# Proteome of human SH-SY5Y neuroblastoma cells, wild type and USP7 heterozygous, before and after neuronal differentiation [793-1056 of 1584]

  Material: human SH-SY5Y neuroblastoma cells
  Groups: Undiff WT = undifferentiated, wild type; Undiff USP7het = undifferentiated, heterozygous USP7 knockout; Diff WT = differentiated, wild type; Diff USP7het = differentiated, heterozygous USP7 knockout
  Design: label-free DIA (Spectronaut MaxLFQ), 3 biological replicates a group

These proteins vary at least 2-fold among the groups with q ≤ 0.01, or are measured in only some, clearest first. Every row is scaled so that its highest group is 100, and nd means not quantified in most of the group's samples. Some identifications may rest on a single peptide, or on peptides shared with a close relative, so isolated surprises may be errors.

| gene | name | Undiff WT | Undiff USP7het | Diff WT | Diff USP7het |
| --- | --- | --- | --- | --- | --- |
| CTNNA1 | Catenin alpha-1 | 89 | 100 | 64 | 50 |
| TCP1 | T-complex protein 1 subunit alpha | 100 | 84 | 57 | 48 |
| TSPAN6 | Tetraspanin-6 | 30 | 100 | 17 | nd |
| GGA1 | ADP-ribosylation factor-binding protein GGA1 | 29 | 46 | 88 | 100 |
| SMAD5 | Mothers against decapentaplegic homolog 5 | 61 | 100 | 32 | 31 |
| SYVN1 | E3 ubiquitin-protein ligase synoviolin | nd | 19 | 100 | 78 |
| ZNF768 | Zinc finger protein 768 | 37 | 37 | 87 | 100 |
| RPS9 | Small ribosomal subunit protein uS4 | 100 | 96 | 53 | 49 |
| PON2 | Serum paraoxonase/arylesterase 2 | 68 | 100 | 47 | 90 |
| PHPT1 | 14 kDa phosphohistidine phosphatase | 31 | 39 | 100 | 87 |
| MCM3 | DNA replication licensing factor MCM3 | 100 | 85 | 60 | 49 |
| BRPF1 | Peregrin | 29 | 57 | 100 | 96 |
| LRRC4B | Leucine-rich repeat-containing protein 4B | 31 | 36 | 100 | 97 |
| CCDC82 | Coiled-coil domain-containing protein 82 | 22 | 28 | 100 | 89 |
| ITPK1 | Inositol-tetrakisphosphate 1-kinase | 19 | 23 | 100 | 98 |
| CPNE2 | Copine-2 | 59 | 100 | 26 | 37 |
| ANKS1A | Ankyrin repeat and SAM domain-containing protein 1A | 41 | 47 | 100 | 83 |
| MTDH | Protein LYRIC | 100 | 87 | 68 | 41 |
| SYNRG | Synergin gamma | 35 | 34 | 100 | 94 |
| NME3 | Nucleoside diphosphate kinase 3 | 39 | 48 | 89 | 100 |
| SELENOF | Selenoprotein F | 31 | 35 | 100 | 95 |
| CAMK2G | Calcium/calmodulin-dependent protein kinase type II subunit gamma | 33 | 34 | 100 | 83 |
| MYBBP1A | Myb-binding protein 1A | 100 | 89 | 54 | 48 |
| REEP6 | Receptor expression-enhancing protein 6 | 81 | 100 | 38 | 32 |
| ABCF2 | ATP-binding cassette sub-family F member 2 | 88 | 100 | 46 | 45 |
| PHOX2A | Paired mesoderm homeobox protein 2A | 71 | 47 | 100 | 65 |
| TAGLN | Transgelin | 22 | 100 | nd | nd |
| BID | BH3-interacting domain death agonist | 100 | 81 | 35 | 48 |
| CIP2A | Protein CIP2A | 100 | 79 | 30 | 35 |
| MTMR1 | Phosphatidylinositol-3-phosphate phosphatase MTMR1 | 32 | 48 | 83 | 100 |
| NECAB2 | N-terminal EF-hand calcium-binding protein 2 | 18 | 100 | nd | nd |
| PROX1 | Prospero homeobox protein 1 | 100 | 30 | 50 | 63 |
| CORO1C | Coronin-1C | 100 | 93 | 53 | 41 |
| LCMT1 | Leucine carboxyl methyltransferase 1 | 48 | 37 | 100 | 90 |
| TPM4 | Tropomyosin alpha-4 chain | 100 | 93 | 52 | 44 |
| MLLT11 | Protein AF1q | 100 | 97 | 66 | 35 |
| CDKN2A | Cyclin-dependent kinase inhibitor 2A | 37 | 33 | 100 | 66 |
| LIX1L | LIX1-like protein | 36 | 52 | 94 | 100 |
| NUP153 | Nuclear pore complex protein Nup153 | 100 | 90 | 56 | 48 |
| HOXB8/HOXC8 | Homeobox protein Hox-B8 | 26 | nd | 100 | 70 |
| ATP6V0A1 | V-type proton ATPase 116 kDa subunit a 1 | 39 | 44 | 100 | 69 |
| MAPK9 | Mitogen-activated protein kinase 9 | 21 | 51 | 51 | 100 |
| PTBP2 | Polypyrimidine tract-binding protein 2 | 100 | 69 | 43 | 32 |
| P3H1 | Prolyl 3-hydroxylase 1 | 100 | 99 | 44 | 48 |
| GAL | Galanin peptides | nd | nd | 100 | 48 |
| AARSD1 | Alanyl-tRNA editing protein Aarsd1 | 100 | 72 | 31 | 51 |
| PEX19 | Peroxisomal biogenesis factor 19 | 46 | 43 | 79 | 100 |
| ZNF362 | Zinc finger protein 362 | 21 | 28 | 69 | 100 |
| NAGK | N-acetyl-D-glucosamine kinase | 48 | 59 | 95 | 100 |
| BACC1 | BPTF-associated chromatin complex component 1 | 42 | 41 | 100 | 83 |
| BBS4 | BBSome complex member BBS4 | nd | 27 | 81 | 100 |
| NOP14 | Nucleolar protein 14 | 100 | 92 | 36 | 40 |
| PFAS | Phosphoribosylformylglycinamidine synthase | 100 | 74 | 49 | 44 |
| SLC25A22 | Mitochondrial glutamate carrier 1 | 33 | 45 | 86 | 100 |
| MBOAT7 | Membrane-bound acylglycerophosphatidylinositol O-acyltransferase MBOAT7 | 69 | 100 | 42 | 45 |
| MRM1 | rRNA methyltransferase 1, mitochondrial | 100 | 98 | nd | 33 |
| PLEKHA6 | Pleckstrin homology domain-containing family A member 6 | 72 | 44 | 100 | 93 |
| IFT22 | Intraflagellar transport protein 22 homolog | 31 | 34 | 73 | 100 |
| RPL12 | Large ribosomal subunit protein uL11 | 100 | 89 | 53 | 49 |
| RPS15 | Small ribosomal subunit protein uS19 | 100 | 81 | 54 | 42 |
| LARP4 | La-related protein 4 | 100 | 91 | 40 | 45 |
| COTL1 | Coactosin-like protein | 100 | 90 | 36 | 38 |
| MAGOH/MAGOHB | Protein mago nashi homolog | 100 | 92 | 49 | 65 |
| C1orf50 | Uncharacterized protein C1orf50 | 36 | 27 | 81 | 100 |
| CPE | Carboxypeptidase E | nd | nd | 100 | 43 |
| PSMB4 | Proteasome subunit beta type-4 | 48 | 63 | 80 | 100 |
| SNX9 | Isoform of Q9Y5X1, Sorting nexin | 81 | 100 | 46 | 61 |
| PRR3 | Proline-rich protein 3 | 100 | 54 | 50 | 28 |
| INTS5 | Integrator complex subunit 5 | 36 | 35 | 92 | 100 |
| IFT74 | Intraflagellar transport protein 74 homolog | 29 | 39 | 76 | 100 |
| ZC3HAV1L | Zinc finger CCCH-type antiviral protein 1-like | 100 | 94 | 42 | 60 |
| PPP2R5B | Serine/threonine-protein phosphatase 2A 56 kDa regulatory subunit beta isoform | 34 | 43 | 100 | 82 |
| ORC2 | Origin recognition complex subunit 2 | 100 | 62 | 73 | 40 |
| CMAS | N-acylneuraminate cytidylyltransferase | 32 | 40 | 70 | 100 |
| LRRC57 | Leucine-rich repeat-containing protein 57 | 35 | 33 | 75 | 100 |
| NOC3L | Nucleolar complex protein 3 homolog | 100 | 95 | 49 | 54 |
| CTNNA2 | Catenin alpha-2 | 94 | 100 | 73 | 33 |
| GNL3 | Guanine nucleotide-binding protein-like 3 | 100 | 100 | 50 | 51 |
| RTCA | RNA 3'-terminal phosphate cyclase | 44 | 47 | 95 | 100 |
| LIG1 | DNA ligase 1 | 100 | 84 | 52 | 30 |
| MAPK7 | Mitogen-activated protein kinase 7 | 27 | 48 | 100 | 94 |
| POLB | DNA polymerase beta | 52 | 41 | 100 | 84 |
| RNF170 | E3 ubiquitin-protein ligase RNF170 | 21 | 29 | 84 | 100 |
| PSMA3 | Proteasome subunit alpha type-3 | 50 | 68 | 98 | 100 |
| MYO1D | Unconventional myosin-Id | 22 | 100 | 19 | 36 |
| MT-CO3 | Cytochrome c oxidase subunit 3 | 56 | 100 | 25 | nd |
| TRIP12 | Isoform of Q14669, E3 ubiquitin-protein ligase | 61 | 40 | 100 | 66 |
| PSAT1 | Phosphoserine aminotransferase | 100 | 75 | 48 | 52 |
| DDX24 | ATP-dependent RNA helicase DDX24 | 100 | 75 | 58 | 44 |
| PARG | Poly(ADP-ribose) glycohydrolase | 83 | 100 | 39 | 40 |
| TRIM25 | E3 ubiquitin/ISG15 ligase TRIM25 | 84 | 100 | 70 | 48 |
| METTL5 | rRNA N(6)-adenosine-methyltransferase METTL5 | 96 | 100 | 19 | 28 |
| RPF2 | Ribosome production factor 2 homolog | 100 | 94 | 69 | 40 |
| NAA35 | N-alpha-acetyltransferase 35, NatC auxiliary subunit | 23 | 30 | 100 | 77 |
| CYB5B | Cytochrome b5 type B | 47 | 54 | 100 | 80 |
| ERAL1 | GTPase Era, mitochondrial | 100 | 82 | 46 | 38 |
| CISD1 | CDGSH iron-sulfur domain-containing protein 1 | 75 | 41 | 100 | 89 |
| PPP1R35 | Protein phosphatase 1 regulatory subunit 35 | 16 | 17 | 52 | 100 |
| PDCD4 | Programmed cell death protein 4 | 100 | 89 | 50 | 46 |
| SH3GLB2 | Endophilin-B2 | 50 | 47 | 100 | 77 |
| CLIP1 | CAP-Gly domain-containing linker protein 1 | 41 | 45 | 70 | 100 |
| INTS10 | Integrator complex subunit 10 | 41 | 37 | 100 | 93 |
| PSD3 | PH and SEC7 domain-containing protein 3 | 34 | 100 | nd | 21 |
| CRABP2 | Cellular retinoic acid-binding protein 2 | nd | nd | 100 | 32 |
| NAPB | Beta-soluble NSF attachment protein | nd | nd | 100 | 29 |
| PHC2 | Polyhomeotic-like protein 2 | 54 | 46 | 100 | 76 |
| SPART | Spartin | 95 | 100 | 25 | nd |
| PPP2R5C | Serine/threonine-protein phosphatase 2A 56 kDa regulatory subunit gamma isoform | 48 | 43 | 100 | 77 |
| FMC1 | Protein FMC1 homolog | 37 | 31 | 90 | 100 |
| NOC2L | Nucleolar complex protein 2 homolog | 100 | 92 | 54 | 50 |
| CBX1 | Chromobox protein homolog 1 | 55 | 36 | 100 | 54 |
| PGRMC2 | Membrane-associated progesterone receptor component 2 | 46 | 44 | 79 | 100 |
| EXOC7 | Exocyst complex component 7 | 54 | 50 | 100 | 96 |
| PSPH | Phosphoserine phosphatase | 47 | 57 | 97 | 100 |
| EPPK1 | Epiplakin | 69 | 100 | 23 | nd |
| C11orf68 | UPF0696 protein C11orf68 | 37 | 52 | 76 | 100 |
| KIAA1549 | UPF0606 protein KIAA1549 | 47 | 61 | 100 | 100 |
| PELO | Protein pelota homolog | 82 | 100 | 43 | 45 |
| PSMA5 | Proteasome subunit alpha type-5 | 45 | 58 | 100 | 84 |
| ADSL | Adenylosuccinate lyase | 100 | 97 | 55 | 49 |
| PARVB | Beta-parvin | 88 | 100 | 40 | 46 |
| DNAJC5 | DnaJ homolog subfamily C member 5 | 43 | 33 | 100 | 83 |
| CXXC1 | CXXC-type zinc finger protein 1 | 36 | 30 | 86 | 100 |
| PTBP1 | Isoform of P26599, Polypyrimidine tract-binding protein 1 | 100 | 86 | 58 | 48 |
| ADAM10 | Disintegrin and metalloproteinase domain-containing protein 10 | 93 | 100 | 41 | 41 |
| NIPSNAP3A | Protein NipSnap homolog 3A | 37 | 52 | 83 | 100 |
| INPP4A | Inositol polyphosphate-4-phosphatase type I A | 30 | 49 | 59 | 100 |
| CHD3 | Chromodomain-helicase-DNA-binding protein 3 | 51 | 35 | 100 | 69 |
| ARF3/ARF1 | ADP-ribosylation factor 3 | 100 | 91 | 62 | 45 |
| NLE1 | Notchless protein homolog 1 | 100 | 96 | 39 | 45 |
| RIF1 | Telomere-associated protein RIF1 | 100 | 69 | 45 | 42 |
| PUM3 | Pumilio homolog 3 | 100 | 96 | 48 | 51 |
| TTYH3 | Protein tweety homolog 3 | 37 | 43 | 79 | 100 |
| ROR2 | Tyrosine-protein kinase transmembrane receptor ROR2 | 43 | 67 | 31 | 100 |
| ALDH3A2 | Aldehyde dehydrogenase family 3 member A2 | 46 | 45 | 88 | 100 |
| PEG10 | Retrotransposon-derived protein PEG10 | 28 | 100 | 17 | 35 |
| WDR54 | WD repeat-containing protein 54 | 17 | 39 | 64 | 100 |
| DCTD | Deoxycytidylate deaminase | 55 | 100 | 29 | 49 |
| ALG9 | Alpha-1,2-mannosyltransferase ALG9 | 41 | 39 | 100 | 99 |
| ATOX1 | Copper transport protein ATOX1 | 41 | 50 | 71 | 100 |
| SLC7A5 | Large neutral amino acids transporter small subunit 1 | 92 | 100 | 41 | 45 |
| MOSPD2 | Motile sperm domain-containing protein 2 | 34 | 50 | 61 | 100 |
| TMED5 | Transmembrane emp24 domain-containing protein 5 | 60 | 47 | 81 | 100 |
| PFN2 | Profilin-2 | 59 | 37 | 92 | 100 |
| MICAL2 | [F-actin]-monooxygenase MICAL2 | 51 | 100 | nd | 20 |
| WDR46 | WD repeat-containing protein 46 | 100 | 86 | 30 | 42 |
| POGLUT3 | Protein O-glucosyltransferase 3 | 76 | 100 | 46 | 51 |
| RAC1 | Ras-related C3 botulinum toxin substrate 1 | 63 | 42 | 100 | 74 |
| FASTKD2 | FAST kinase domain-containing protein 2, mitochondrial | 100 | 98 | 65 | 42 |
| TPP1 | Tripeptidyl-peptidase 1 | 40 | 53 | 100 | 87 |
| GATD1 | Glutamine amidotransferase-like class 1 domain-containing protein 1 | 39 | 44 | 74 | 100 |
| SLC35A4 | SLC35A4 upstream open reading frame protein | 55 | 46 | 100 | 100 |
| ZNF629 | Zinc finger protein 629 | 28 | 30 | 79 | 100 |
| TAX1BP1 | Tax1-binding protein 1 | 37 | 40 | 87 | 100 |
| UAP1 | UDP-N-acetylhexosamine pyrophosphorylase | 84 | 100 | 29 | 63 |
| POU2F1 | POU domain, class 2, transcription factor 1 | 46 | 39 | 100 | 98 |
| SRC | Proto-oncogene tyrosine-protein kinase Src | 50 | 43 | 100 | 69 |
| AFAP1 | Actin filament-associated protein 1 | 31 | 36 | 100 | 95 |
| ITGA3 | Integrin alpha-3 | nd | 100 | 21 | 91 |
| EPS15L1 | Epidermal growth factor receptor substrate 15-like 1 | 56 | 49 | 88 | 100 |
| YPEL5 | Protein yippee-like 5 | 49 | 50 | 19 | 100 |
| TMEM263 | Transmembrane protein 263 | 100 | 92 | 54 | 38 |
| RPS19 | Small ribosomal subunit protein eS19 | 100 | 83 | 66 | 50 |
| GPALPP1 | GPALPP motifs-containing protein 1 | 40 | 46 | 80 | 100 |
| USP47 | Ubiquitin carboxyl-terminal hydrolase 47 | 49 | 55 | 91 | 100 |
| ADISSP | Adipose-secreted signaling protein | 95 | 100 | 50 | 45 |
| NDUFC1 | NADH dehydrogenase [ubiquinone] 1 subunit C1, mitochondrial | 100 | 84 | 16 | 69 |
| PEA15 | Astrocytic phosphoprotein PEA-15 | 100 | 90 | 80 | 37 |
| TMED8 | Protein TMED8 | 34 | 34 | 100 | 79 |
| GPD1L | Glycerol-3-phosphate dehydrogenase 1-like protein | 97 | 100 | 62 | 41 |
| ZNF800 | Zinc finger protein 800 | 30 | nd | 78 | 100 |
| ABR | Active breakpoint cluster region-related protein | 63 | 100 | 31 | 38 |
| ARHGEF1 | Rho guanine nucleotide exchange factor 1 | 100 | 97 | 46 | 51 |
| IGSF8 | Immunoglobulin superfamily member 8 | 50 | 100 | 45 | 34 |
| STARD3NL | STARD3 N-terminal-like protein | 29 | 45 | 99 | 100 |
| CCDC127 | Coiled-coil domain-containing protein 127 | 26 | 24 | 24 | 100 |
| DCAKD | Dephospho-CoA kinase domain-containing protein | 51 | 43 | 100 | 85 |
| GNAI2 | Guanine nucleotide-binding protein G(i) subunit alpha-2 | 71 | 100 | 48 | 58 |
| SLMAP | Sarcolemmal membrane-associated protein | 35 | 39 | 76 | 100 |
| DNAJC16 | DnaJ homolog subfamily C member 16 | 40 | 46 | 100 | 83 |
| GPKOW | G-patch domain and KOW motifs-containing protein | 100 | 62 | 59 | 40 |
| CTNNBIP1 | Beta-catenin-interacting protein 1 | nd | 30 | 52 | 100 |
| TMUB1 | Transmembrane and ubiquitin-like domain-containing protein 1 | 48 | 46 | 99 | 100 |
| CCDC71L | Coiled-coil domain-containing protein 71L | 44 | 40 | 100 | 91 |
| ZNF532 | Zinc finger protein 532 | 26 | nd | 100 | 84 |
| EGLN1 | Egl nine homolog 1 | 85 | 100 | 55 | 49 |
| TRAM1 | Translocating chain-associated membrane protein 1 | 42 | 100 | 21 | nd |
| PABPC1 | Polyadenylate-binding protein 1 | 100 | 79 | 64 | 50 |
| BLOC1S1 | Biogenesis of lysosome-related organelles complex 1 subunit 1 | 22 | 53 | 100 | 99 |
| SORCS1 | VPS10 domain-containing receptor SorCS1 | 87 | 100 | 46 | 48 |
| FRG1 | Protein FRG1 | 100 | 86 | 58 | 42 |
| LPCAT1 | Lysophosphatidylcholine acyltransferase 1 | 94 | 100 | 55 | 39 |
| TBC1D9B | TBC1 domain family member 9B | 39 | 59 | 83 | 100 |
| NAA50 | N-alpha-acetyltransferase 50 | 100 | 100 | 48 | 58 |
| TWF1 | Twinfilin-1 | 87 | 100 | 41 | 44 |
| DHX37 | Probable ATP-dependent RNA helicase DHX37 | 79 | 100 | 40 | 46 |
| UCK2 | Uridine-cytidine kinase 2 | 100 | 94 | 51 | 50 |
| UEVLD | Ubiquitin-conjugating enzyme E2 variant 3 | 49 | 100 | 27 | 37 |
| IFITM1/IFITM3/IFITM2 | Interferon-induced transmembrane protein 1 | 24 | 100 | 26 | 38 |
| LAMP5 | Lysosome-associated membrane glycoprotein 5 | 28 | 100 | nd | nd |
| BCHE | Cholinesterase | 100 | 60 | 29 | nd |
| RPL35A | Large ribosomal subunit protein eL33 | 81 | 100 | 43 | 39 |
| SMS | Spermine synthase | 54 | 46 | 100 | 71 |
| MPI | Mannose-6-phosphate isomerase | 64 | 100 | 28 | 44 |
| ITGAV | Integrin alpha-V | 50 | 100 | 45 | 92 |
| CASP7 | Caspase-7 | 100 | 98 | 27 | 47 |
| GALM | Galactose mutarotase | 90 | 100 | 45 | 62 |
| PPP5C | Serine/threonine-protein phosphatase 5 | 56 | 49 | 100 | 92 |
| AATF | Protein AATF | 100 | 84 | 46 | 38 |
| MAN1A1 | Mannosyl-oligosaccharide 1,2-alpha-mannosidase IA | 40 | 100 | nd | nd |
| GABARAPL2 | Gamma-aminobutyric acid receptor-associated protein-like 2 | 62 | 42 | 100 | 67 |
| PSMB2 | Proteasome subunit beta type-2 | 47 | 61 | 100 | 93 |
| DOCK1 | Dedicator of cytokinesis protein 1 | 80 | 100 | 49 | 60 |
| IGFBP5 | Insulin-like growth factor-binding protein 5 | nd | nd | 39 | 100 |
| P3H4 | Endoplasmic reticulum protein SC65 | 54 | 100 | 23 | nd |
| DMXL2 | DmX-like protein 2 | 54 | 38 | 74 | 100 |
| PRCP | Lysosomal Pro-X carboxypeptidase | 97 | 100 | 49 | 63 |
| ARSB | Arylsulfatase B | 46 | 55 | 100 | 84 |
| PIP4K2C | Phosphatidylinositol 5-phosphate 4-kinase type-2 gamma | 44 | 44 | 79 | 100 |
| NBEA | Neurobeachin | 43 | 62 | 84 | 100 |
| EPHA2 | Ephrin type-A receptor 2 | 41 | 100 | nd | nd |
| PTGR1 | Prostaglandin reductase 1 | 44 | 100 | 32 | 60 |
| CAMSAP1 | Calmodulin-regulated spectrin-associated protein 1 | 56 | 43 | 100 | 86 |
| C4A | Complement C4-A | 22 | 54 | nd | 100 |
| SPRY1 | Protein sprouty homolog 1 | 25 | 100 | nd | nd |
| ATP11A | Phospholipid-transporting ATPase IH | 27 | 100 | nd | nd |
| MAP1LC3B2/MAP1LC3B | Microtubule-associated protein 1 light chain 3 beta 2 | 44 | 47 | 100 | 81 |
| UTP18 | U3 small nucleolar RNA-associated protein 18 homolog | 100 | 97 | 46 | 43 |
| RBMXL1 | RNA binding motif protein, X-linked-like-1 | 100 | 93 | 47 | 58 |
| MAN2B1 | Lysosomal alpha-mannosidase | 41 | 68 | 100 | 98 |
| FARP1 | FERM, ARHGEF and pleckstrin domain-containing protein 1 | 47 | 48 | 93 | 100 |
| PRPSAP1 | Phosphoribosyl pyrophosphate synthase-associated protein 1 | 100 | 96 | 58 | 42 |
| IGF2 | Insulin-like growth factor 2 | nd | nd | 29 | 100 |
| GNG5B/GNG5 | Guanine nucleotide-binding protein G(I)/G(S)/G(O) subunit gamma-5B | 37 | 100 | nd | nd |
| SERPINB7 | Serpin B7 | 100 | 57 | 26 | 30 |
| WDR5 | WD repeat-containing protein 5 | 100 | 93 | 75 | 49 |
| STRBP | Spermatid perinuclear RNA-binding protein | 45 | 43 | 100 | 82 |
| MARF1 | Meiosis regulator and mRNA stability factor 1 | 20 | nd | 100 | nd |
| GPC1 | Glypican-1 | 48 | 100 | 50 | 37 |
| NUDT16L1 | Tudor-interacting repair regulator protein | 43 | 59 | 100 | 98 |
| RRP8 | Ribosomal RNA-processing protein 8 | 100 | 79 | 49 | 44 |
| LIN28B | Protein lin-28 homolog B | 39 | 23 | 36 | 100 |
| ANO6 | Anoctamin-6 | 97 | 100 | 44 | 46 |
| BPHL | Serine hydrolase BPHL | 45 | 48 | 100 | 100 |
| RAB39A | Ras-related protein Rab-39A | 45 | nd | 100 | 72 |
| UHRF1 | E3 ubiquitin-protein ligase UHRF1 | 100 | 62 | 53 | 37 |
| ACAD10 | Acyl-CoA dehydrogenase family member 10 | 70 | 100 | 26 | nd |
| TBC1D16 | Isoform of Q8TBP0, TBC1 domain family member 16 | 83 | 100 | 45 | 44 |
| SETMAR | Histone-lysine N-methyltransferase SETMAR | 52 | 39 | 98 | 100 |
| RPL36A | Large ribosomal subunit protein eL42 | 100 | 70 | 44 | 45 |
| UBTD2 | Ubiquitin domain-containing protein 2 | 35 | 41 | 88 | 100 |
| BORCS7 | BLOC-1-related complex subunit 7 | 19 | 47 | 59 | 100 |
| DCXR | L-xylulose reductase | 88 | 100 | 30 | 59 |
| EI24 | Etoposide-induced protein 2.4 homolog | 47 | 55 | 100 | 91 |
| DIMT1 | Dimethyladenosine transferase | 100 | 94 | 49 | 54 |
| CCM2 | Cerebral cavernous malformations 2 protein | 35 | 42 | 100 | 97 |
| RBPMS | RNA-binding protein with multiple splicing | 20 | 20 | 60 | 100 |
| HEXA | Beta-hexosaminidase subunit alpha | 48 | 71 | 88 | 100 |
| PODXL | Podocalyxin | 32 | 62 | 76 | 100 |
| PITPNC1 | Cytoplasmic phosphatidylinositol transfer protein 1 | 29 | 35 | 100 | 86 |
| CYBC1 | Cytochrome b-245 chaperone 1 | 43 | 62 | 78 | 100 |
| SNUPN | Snurportin-1 | 64 | 100 | 24 | 43 |
| POLR1B | DNA-directed RNA polymerase I subunit RPA2 | 95 | 100 | 37 | 66 |
| MTMR14 | Phosphatidylinositol-3,5-bisphosphate 3-phosphatase MTMR14 | 83 | 100 | 29 | nd |